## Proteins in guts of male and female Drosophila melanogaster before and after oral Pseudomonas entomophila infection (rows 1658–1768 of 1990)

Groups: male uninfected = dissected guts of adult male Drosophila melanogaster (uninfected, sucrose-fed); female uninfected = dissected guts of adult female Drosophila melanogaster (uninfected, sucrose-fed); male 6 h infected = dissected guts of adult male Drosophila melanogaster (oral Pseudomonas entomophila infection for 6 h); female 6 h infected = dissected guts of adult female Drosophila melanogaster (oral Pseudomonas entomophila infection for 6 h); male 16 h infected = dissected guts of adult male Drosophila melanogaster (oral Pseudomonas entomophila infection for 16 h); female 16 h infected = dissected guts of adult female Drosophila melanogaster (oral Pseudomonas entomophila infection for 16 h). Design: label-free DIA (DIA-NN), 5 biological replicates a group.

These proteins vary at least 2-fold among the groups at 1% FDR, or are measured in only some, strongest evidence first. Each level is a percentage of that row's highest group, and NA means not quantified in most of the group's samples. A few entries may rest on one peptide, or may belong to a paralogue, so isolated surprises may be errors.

- clpP, ATP-dependent Clp protease proteolytic subunit from Pseudomonas entomophila — male uninfected = NA, female uninfected = NA, male 6 h infected = 49, female 6 h infected = 100, male 16 h infected = 38, female 16 h infected = 74
- Sas10, Something about silencing protein 10 — male uninfected = 64, female uninfected = 99, male 6 h infected = 46, female 6 h infected = 85, male 16 h infected = 40, female 16 h infected = 100
- hisZ, ATP phosphoribosyltransferase regulatory subunit from Pseudomonas entomophila — male uninfected = NA, female uninfected = NA, male 6 h infected = 41, female 6 h infected = 100, male 16 h infected = 34, female 16 h infected = 50
- Frq2, Frequenin-2 — male uninfected = 90, female uninfected = 100, male 6 h infected = 54, female 6 h infected = 54, male 16 h infected = 59, female 16 h infected = 43
- Dmel\CG10165, Ascorbate ferrireductase (transmembrane) — male uninfected = 64, female uninfected = 100, male 6 h infected = 48, female 6 h infected = 47, male 16 h infected = 35, female 16 h infected = 41
- ATPsyndelta, ATP synthase, delta subunit, isoform A — male uninfected = 89, female uninfected = 30, male 6 h infected = 76, female 6 h infected = 86, male 16 h infected = 80, female 16 h infected = 100
- Cyp4s3, Probable cytochrome P450 4s3 — male uninfected = 100, female uninfected = 32, male 6 h infected = 47, female 6 h infected = NA, male 16 h infected = 44, female 16 h infected = NA
- Dbp21E2, DEAD box protein 21E2 — male uninfected = 39, female uninfected = 66, male 6 h infected = 67, female 6 h infected = 73, male 16 h infected = 68, female 16 h infected = 100
- Idgf1, Chitinase-like protein Idgf1 — male uninfected = 75, female uninfected = 43, male 6 h infected = 66, female 6 h infected = 60, male 16 h infected = 79, female 16 h infected = 100
- dy, Dusky — male uninfected = 48, female uninfected = 55, male 6 h infected = 57, female 6 h infected = NA, male 16 h infected = 78, female 16 h infected = 100
- svr, Carboxypeptidase D — male uninfected = 48, female uninfected = 100, male 6 h infected = NA, female 6 h infected = 65, male 16 h infected = NA, female 16 h infected = 51
- Coq3, Ubiquinone biosynthesis O-methyltransferase, mitochondrial — male uninfected = NA, female uninfected = NA, male 6 h infected = 66, female 6 h infected = 33, male 16 h infected = 100, female 16 h infected = 44
- lbk, Lambik — male uninfected = 100, female uninfected = 76, male 6 h infected = 52, female 6 h infected = NA, male 16 h infected = 47, female 16 h infected = NA
- rpsS, Small ribosomal subunit protein uS19 from Pseudomonas entomophila — male uninfected = NA, female uninfected = NA, male 6 h infected = 67, female 6 h infected = 100, male 16 h infected = 59, female 16 h infected = 88
- Dmel\CG10062, FXNA-like protease — male uninfected = 60, female uninfected = 89, male 6 h infected = 59, female 6 h infected = 100, male 16 h infected = 49, female 16 h infected = 89
- Slmap, Sarcolemmal membrane-associated protein — male uninfected = 100, female uninfected = 40, male 6 h infected = 68, female 6 h infected = 46, male 16 h infected = 88, female 16 h infected = 70
- Cpes, Ceramide phosphoethanolamine synthase — male uninfected = 57, female uninfected = 100, male 6 h infected = NA, female 6 h infected = 42, male 16 h infected = NA, female 16 h infected = 34
- D19A, D19A — male uninfected = 98, female uninfected = 36, male 6 h infected = 83, female 6 h infected = NA, male 16 h infected = 100, female 16 h infected = NA
- Polr3C, DNA-directed RNA polymerase III subunit RPC3 — male uninfected = NA, female uninfected = 100, male 6 h infected = NA, female 6 h infected = 38, male 16 h infected = NA, female 16 h infected = NA
- scny, Ubiquitin carboxyl-terminal hydrolase 36 — male uninfected = 50, female uninfected = 100, male 6 h infected = 49, female 6 h infected = 74, male 16 h infected = NA, female 16 h infected = 66
- tal, Transaldolase from Pseudomonas entomophila — male uninfected = NA, female uninfected = NA, male 6 h infected = 42, female 6 h infected = 100, male 16 h infected = 35, female 16 h infected = 46
- Zip48C, CG13189 protein — male uninfected = 79, female uninfected = 40, male 6 h infected = 91, female 6 h infected = 100, male 16 h infected = 74, female 16 h infected = 82
- Mal-B2, Alpha-glucosidase — male uninfected = 100, female uninfected = 70, male 6 h infected = 81, female 6 h infected = 42, male 16 h infected = 82, female 16 h infected = 50
- Rexo5, LD29573p — male uninfected = 45, female uninfected = 100, male 6 h infected = 40, female 6 h infected = 65, male 16 h infected = 48, female 16 h infected = 69
- Cbp53E, Calbindin-32 — male uninfected = 89, female uninfected = 45, male 6 h infected = 88, female 6 h infected = 72, male 16 h infected = 100, female 16 h infected = 86
- RAF2, LD37257p — male uninfected = 67, female uninfected = NA, male 6 h infected = 65, female 6 h infected = 41, male 16 h infected = 100, female 16 h infected = 72
- FucTC, Alpha-(1,3)-fucosyltransferase C — male uninfected = 100, female uninfected = 80, male 6 h infected = 81, female 6 h infected = 80, male 16 h infected = 50, female 16 h infected = 47
- vito, Nucleolar protein 12 — male uninfected = NA, female uninfected = 100, male 6 h infected = NA, female 6 h infected = 58, male 16 h infected = 34, female 16 h infected = 93
- Eps-15, Epidermal growth factor receptor pathway substrate clone 15, isoform A — male uninfected = 49, female uninfected = 48, male 6 h infected = 76, female 6 h infected = 47, male 16 h infected = 100, female 16 h infected = 75
- ytr, U4/U6.U5 small nuclear ribonucleoprotein 27 kDa protein — male uninfected = 100, female uninfected = 55, male 6 h infected = 56, female 6 h infected = 60, male 16 h infected = 70, female 16 h infected = 46
- Cnot4, CCR4-NOT transcription complex subunit 4, isoform K — male uninfected = 100, female uninfected = 32, male 6 h infected = 76, female 6 h infected = 77, male 16 h infected = 60, female 16 h infected = 73
- dgt1, KAT8 regulatory NSL complex subunit 2 — male uninfected = 63, female uninfected = 41, male 6 h infected = 100, female 6 h infected = 55, male 16 h infected = 64, female 16 h infected = 78
- Prx6005, Peroxiredoxin 6005 — male uninfected = 99, female uninfected = 67, male 6 h infected = 79, female 6 h infected = 47, male 16 h infected = 100, female 16 h infected = 55
- rpsM, Small ribosomal subunit protein uS13 from Pseudomonas entomophila — male uninfected = NA, female uninfected = NA, male 6 h infected = 59, female 6 h infected = 100, male 16 h infected = 39, female 16 h infected = 59
- NELF-B, Negative elongation factor B — male uninfected = 55, female uninfected = 60, male 6 h infected = 59, female 6 h infected = 33, male 16 h infected = 100, female 16 h infected = 49
- rnc, Ribonuclease 3 from Pseudomonas entomophila — male uninfected = NA, female uninfected = NA, male 6 h infected = 34, female 6 h infected = 100, male 16 h infected = 42, female 16 h infected = 36
- Dmel\CG10560, GH11066p — male uninfected = 52, female uninfected = 34, male 6 h infected = 100, female 6 h infected = 46, male 16 h infected = 73, female 16 h infected = 53
- PMP34, Peroxisomal membrane protein 34, isoform A — male uninfected = 57, female uninfected = 64, male 6 h infected = 57, female 6 h infected = 100, male 16 h infected = 43, female 16 h infected = 80
- CG32919, Fatty acyl-CoA reductase — male uninfected = 65, female uninfected = 49, male 6 h infected = 55, female 6 h infected = 35, male 16 h infected = 100, female 16 h infected = 39
- Jabba, Jabba, isoform C — male uninfected = 44, female uninfected = 100, male 6 h infected = 41, female 6 h infected = NA, male 16 h infected = 38, female 16 h infected = NA
- SecS, O-phosphoseryl-tRNA(Sec) selenium transferase — male uninfected = 47, female uninfected = 37, male 6 h infected = 70, female 6 h infected = 43, male 16 h infected = 100, female 16 h infected = 76
- CG8473, Chitin-binding type-2 domain-containing protein — male uninfected = 41, female uninfected = 56, male 6 h infected = 47, female 6 h infected = 100, male 16 h infected = NA, female 16 h infected = NA
- Prp4k, Serine/threonine-protein kinase PRP4 homolog — male uninfected = 46, female uninfected = NA, male 6 h infected = 94, female 6 h infected = 65, male 16 h infected = 92, female 16 h infected = 100
- frc, UDP-sugar transporter UST74c — male uninfected = 80, female uninfected = 100, male 6 h infected = 53, female 6 h infected = 75, male 16 h infected = 49, female 16 h infected = 60
- Dmel\CG12123, GH02722p — male uninfected = 65, female uninfected = 100, male 6 h infected = 64, female 6 h infected = 62, male 16 h infected = NA, female 16 h infected = 46
- Mcm2, DNA replication licensing factor Mcm2 — male uninfected = 54, female uninfected = 64, male 6 h infected = 46, female 6 h infected = 68, male 16 h infected = 65, female 16 h infected = 100
- hemF, Oxygen-dependent coproporphyrinogen-III oxidase from Pseudomonas entomophila — male uninfected = NA, female uninfected = NA, male 6 h infected = 38, female 6 h infected = 100, male 16 h infected = 44, female 16 h infected = 48
- Dmel\CG18135, Glycerophosphocholine phosphodiesterase — male uninfected = 91, female uninfected = 100, male 6 h infected = 62, female 6 h infected = 89, male 16 h infected = 43, female 16 h infected = 83
- Dmel\CG30047, FXNA-like protease — male uninfected = 58, female uninfected = 100, male 6 h infected = NA, female 6 h infected = 61, male 16 h infected = NA, female 16 h infected = 40
- Dmel\CG2663, Uncharacterized protein, isoform A — male uninfected = 67, female uninfected = NA, male 6 h infected = 100, female 6 h infected = 39, male 16 h infected = 79, female 16 h infected = NA
- Acbp8, LD35087p — male uninfected = 62, female uninfected = 48, male 6 h infected = 100, female 6 h infected = 95, male 16 h infected = 89, female 16 h infected = 99
- Fkbp14, Peptidylprolyl isomerase — male uninfected = 78, female uninfected = 100, male 6 h infected = 48, female 6 h infected = 99, male 16 h infected = 51, female 16 h infected = 76
- ECSIT, Evolutionarily conserved signaling intermediate in Toll pathway, mitochondrial — male uninfected = 43, female uninfected = 59, male 6 h infected = 85, female 6 h infected = 86, male 16 h infected = 100, female 16 h infected = 99
- guaA, GMP synthase [glutamine-hydrolyzing] from Pseudomonas entomophila — male uninfected = NA, female uninfected = NA, male 6 h infected = 56, female 6 h infected = 100, male 16 h infected = 41, female 16 h infected = 48
- Npc2f, LP08842p — male uninfected = 41, female uninfected = 100, male 6 h infected = NA, female 6 h infected = NA, male 16 h infected = NA, female 16 h infected = NA
- Dmel\CG3662, Integral membrane protein 2 — male uninfected = 97, female uninfected = 100, male 6 h infected = 31, female 6 h infected = NA, male 16 h infected = 36, female 16 h infected = 53
- Idgf6, Imaginal disk growth factor 6 — male uninfected = 50, female uninfected = 46, male 6 h infected = 48, female 6 h infected = 60, male 16 h infected = 53, female 16 h infected = 100
- 62D9.a, GH16463p — male uninfected = 45, female uninfected = 46, male 6 h infected = 76, female 6 h infected = 54, male 16 h infected = 100, female 16 h infected = 99
- sni, LD36273p — male uninfected = 68, female uninfected = 48, male 6 h infected = 76, female 6 h infected = 85, male 16 h infected = 87, female 16 h infected = 100
- Efr, Endoplasmic reticulum GDP-fucose transporter — male uninfected = 67, female uninfected = 50, male 6 h infected = 91, female 6 h infected = 45, male 16 h infected = 100, female 16 h infected = 73
- CG11673, Uncharacterized protein — male uninfected = 98, female uninfected = 100, male 6 h infected = NA, female 6 h infected = 20, male 16 h infected = NA, female 16 h infected = NA
- Dmel\CG6340, GH25653p — male uninfected = 68, female uninfected = 100, male 6 h infected = 64, female 6 h infected = 43, male 16 h infected = 54, female 16 h infected = 55
- Mekk1, Mekk1, isoform B — male uninfected = 67, female uninfected = 100, male 6 h infected = 62, female 6 h infected = 58, male 16 h infected = 56, female 16 h infected = 49
- Surf1, SURF1-like protein — male uninfected = 74, female uninfected = 49, male 6 h infected = 79, female 6 h infected = 79, male 16 h infected = 100, female 16 h infected = 83
- rpmD, Large ribosomal subunit protein uL30 from Pseudomonas entomophila — male uninfected = NA, female uninfected = NA, male 6 h infected = 77, female 6 h infected = 100, male 16 h infected = 55, female 16 h infected = 76
- Gapdh2, Glyceraldehyde-3-phosphate dehydrogenase 2 — male uninfected = 100, female uninfected = 78, male 6 h infected = 87, female 6 h infected = 46, male 16 h infected = 89, female 16 h infected = 65
- Dmel\CG3008, Serine/threonine-protein kinase RIO3 — male uninfected = 48, female uninfected = 48, male 6 h infected = 70, female 6 h infected = 74, male 16 h infected = 90, female 16 h infected = 100
- Dmel\CG6602, Uncharacterized protein — male uninfected = 66, female uninfected = 53, male 6 h infected = 100, female 6 h infected = 40, male 16 h infected = 77, female 16 h infected = 49
- l(2)10685, NOL1/NOP2/Sun domain family member 4 — male uninfected = 92, female uninfected = 48, male 6 h infected = 76, female 6 h infected = 57, male 16 h infected = 82, female 16 h infected = 100
- Zw10, Centromere/kinetochore protein zw10 — male uninfected = 44, female uninfected = 65, male 6 h infected = 76, female 6 h infected = 65, male 16 h infected = 61, female 16 h infected = 100
- mdlc, CG4973 protein — male uninfected = 41, female uninfected = NA, male 6 h infected = 79, female 6 h infected = 65, male 16 h infected = 100, female 16 h infected = 76
- Asph, Aspartyl beta-hydroxylase, isoform L — male uninfected = 100, female uninfected = 61, male 6 h infected = 81, female 6 h infected = 58, male 16 h infected = 73, female 16 h infected = 41
- Hao, FMN hydroxy acid dehydrogenase domain-containing protein — male uninfected = 49, female uninfected = 40, male 6 h infected = 100, female 6 h infected = 54, male 16 h infected = 80, female 16 h infected = 60
- Cog6, Conserved oligomeric Golgi complex subunit 6 — male uninfected = 57, female uninfected = 38, male 6 h infected = 78, female 6 h infected = 72, male 16 h infected = 87, female 16 h infected = 100
- CG7860, Probable isoaspartyl peptidase/L-asparaginase CG7860 — male uninfected = 100, female uninfected = 35, male 6 h infected = 83, female 6 h infected = 48, male 16 h infected = 66, female 16 h infected = 46
- kz, Probable ATP-dependent RNA helicase kurz — male uninfected = 100, female uninfected = 84, male 6 h infected = 38, female 6 h infected = 68, male 16 h infected = 42, female 16 h infected = 69
- rnhA, Ribonuclease H from Pseudomonas entomophila — male uninfected = NA, female uninfected = NA, male 6 h infected = 39, female 6 h infected = 100, male 16 h infected = 51, female 16 h infected = 65
- vimar, GTPase-GDP dissociation stimulator vimar — male uninfected = 44, female uninfected = 100, male 6 h infected = 46, female 6 h infected = 48, male 16 h infected = 43, female 16 h infected = 49
- eIF4G2, Eukaryotic translation initiation factor 4G2, isoform A — male uninfected = 100, female uninfected = 80, male 6 h infected = 51, female 6 h infected = 44, male 16 h infected = 65, female 16 h infected = 37
- Adgf-C, Adenosine deaminase — male uninfected = 71, female uninfected = 45, male 6 h infected = 98, female 6 h infected = 90, male 16 h infected = 96, female 16 h infected = 100
- Mocs3, Adenylyltransferase and sulfurtransferase MOCS3 — male uninfected = 47, female uninfected = 62, male 6 h infected = 73, female 6 h infected = 62, male 16 h infected = 81, female 16 h infected = 100
- Cyp6a9/Cyp6a21, Cytochrome P450 6a9 — male uninfected = 91, female uninfected = 50, male 6 h infected = 100, female 6 h infected = 75, male 16 h infected = 95, female 16 h infected = 70
- Dmel\CG14903, Aminoacyl-tRNA hydrolase — male uninfected = 95, female uninfected = NA, male 6 h infected = 67, female 6 h infected = 39, male 16 h infected = 100, female 16 h infected = 77
- mRpL32, Large ribosomal subunit protein bL32m — male uninfected = 71, female uninfected = 100, male 6 h infected = 51, female 6 h infected = 61, male 16 h infected = 41, female 16 h infected = 47
- rpsL, Small ribosomal subunit protein uS12 from Pseudomonas entomophila — male uninfected = NA, female uninfected = NA, male 6 h infected = 76, female 6 h infected = 100, male 16 h infected = 66, female 16 h infected = 85
- Dmel\CG6983, Adipose-secreted signaling protein — male uninfected = 81, female uninfected = 90, male 6 h infected = 57, female 6 h infected = 100, male 16 h infected = 49, female 16 h infected = 68
- Dcp-1, Caspase-1 — male uninfected = 63, female uninfected = 49, male 6 h infected = 100, female 6 h infected = 69, male 16 h infected = 92, female 16 h infected = 63
- Dlc90F, Dynein light chain Tctex-type — male uninfected = 69, female uninfected = 34, male 6 h infected = 80, female 6 h infected = 89, male 16 h infected = 69, female 16 h infected = 100
- tolB, Tol-Pal system protein TolB from Pseudomonas entomophila — male uninfected = NA, female uninfected = NA, male 6 h infected = 72, female 6 h infected = 100, male 16 h infected = 53, female 16 h infected = 66
- Dmel\CG14657, LD28447p — male uninfected = 85, female uninfected = 35, male 6 h infected = 100, female 6 h infected = 81, male 16 h infected = 93, female 16 h infected = 98
- mt:ATPase8, ATP synthase protein 8 — male uninfected = 81, female uninfected = 100, male 6 h infected = 41, female 6 h infected = 75, male 16 h infected = 46, female 16 h infected = 61
- Dmel\CG12576, RE18169p — male uninfected = 68, female uninfected = 77, male 6 h infected = 83, female 6 h infected = 39, male 16 h infected = 100, female 16 h infected = 58
- GLS, Glutaminase — male uninfected = 48, female uninfected = 48, male 6 h infected = 78, female 6 h infected = 59, male 16 h infected = 96, female 16 h infected = 100
- Cyt-c1L, Cytochrome c1, heme protein, mitochondrial — male uninfected = 100, female uninfected = 74, male 6 h infected = 47, female 6 h infected = 76, male 16 h infected = 58, female 16 h infected = 52
- ppnP, Pyrimidine/purine nucleoside phosphorylase from Pseudomonas entomophila — male uninfected = NA, female uninfected = NA, male 6 h infected = 66, female 6 h infected = 100, male 16 h infected = 44, female 16 h infected = 62
- atpA, ATP synthase subunit alpha from Pseudomonas entomophila — male uninfected = NA, female uninfected = NA, male 6 h infected = 50, female 6 h infected = 100, male 16 h infected = 44, female 16 h infected = 54
- Mal-B1, Alpha-glucosidase — male uninfected = 67, female uninfected = 47, male 6 h infected = 53, female 6 h infected = 94, male 16 h infected = 55, female 16 h infected = 100
- Nup43, Nucleoporin 43kD — male uninfected = 56, female uninfected = NA, male 6 h infected = 83, female 6 h infected = 48, male 16 h infected = 100, female 16 h infected = 97
- Archease, Protein archease-like — male uninfected = 49, female uninfected = 41, male 6 h infected = 100, female 6 h infected = 88, male 16 h infected = 76, female 16 h infected = 91
- Dmel\CG4586, Acyl-coenzyme A oxidase — male uninfected = 70, female uninfected = 39, male 6 h infected = 100, female 6 h infected = 70, male 16 h infected = 61, female 16 h infected = 40
- imd, Protein immune deficiency — male uninfected = 46, female uninfected = 100, male 6 h infected = 75, female 6 h infected = 57, male 16 h infected = 84, female 16 h infected = 73
- Pu, GTP cyclohydrolase 1 — male uninfected = 80, female uninfected = 75, male 6 h infected = 100, female 6 h infected = 38, male 16 h infected = 72, female 16 h infected = 36
- CT7856, RE68558p — male uninfected = 99, female uninfected = 100, male 6 h infected = 69, female 6 h infected = 84, male 16 h infected = 56, female 16 h infected = 48
- Cyp6a8/Cyp6a21/Cyp6a18, Cytochrome P450 6a8 — male uninfected = 100, female uninfected = 46, male 6 h infected = 92, female 6 h infected = 61, male 16 h infected = 78, female 16 h infected = 47
- Tep2, CD109 antigen — male uninfected = 74, female uninfected = 58, male 6 h infected = 47, female 6 h infected = 61, male 16 h infected = 49, female 16 h infected = 100
- Rbpn-5, LD23155p — male uninfected = 77, female uninfected = 100, male 6 h infected = 50, female 6 h infected = 45, male 16 h infected = 46, female 16 h infected = 42
- dbe, KRR1 small subunit processome component homolog — male uninfected = 61, female uninfected = 100, male 6 h infected = 47, female 6 h infected = 71, male 16 h infected = 52, female 16 h infected = 82
- Dmel\CG13016, FI21814p1 — male uninfected = 61, female uninfected = 100, male 6 h infected = 40, female 6 h infected = 48, male 16 h infected = 43, female 16 h infected = 40
- prc, Pericardin — male uninfected = 94, female uninfected = 100, male 6 h infected = 75, female 6 h infected = 54, male 16 h infected = 77, female 16 h infected = 46
- Dmel\CG6180, GH25425p — male uninfected = 74, female uninfected = 100, male 6 h infected = 48, female 6 h infected = 70, male 16 h infected = 60, female 16 h infected = 60
- hutI, Imidazolonepropionase from Pseudomonas entomophila — male uninfected = NA, female uninfected = NA, male 6 h infected = 59, female 6 h infected = 100, male 16 h infected = 40, female 16 h infected = 45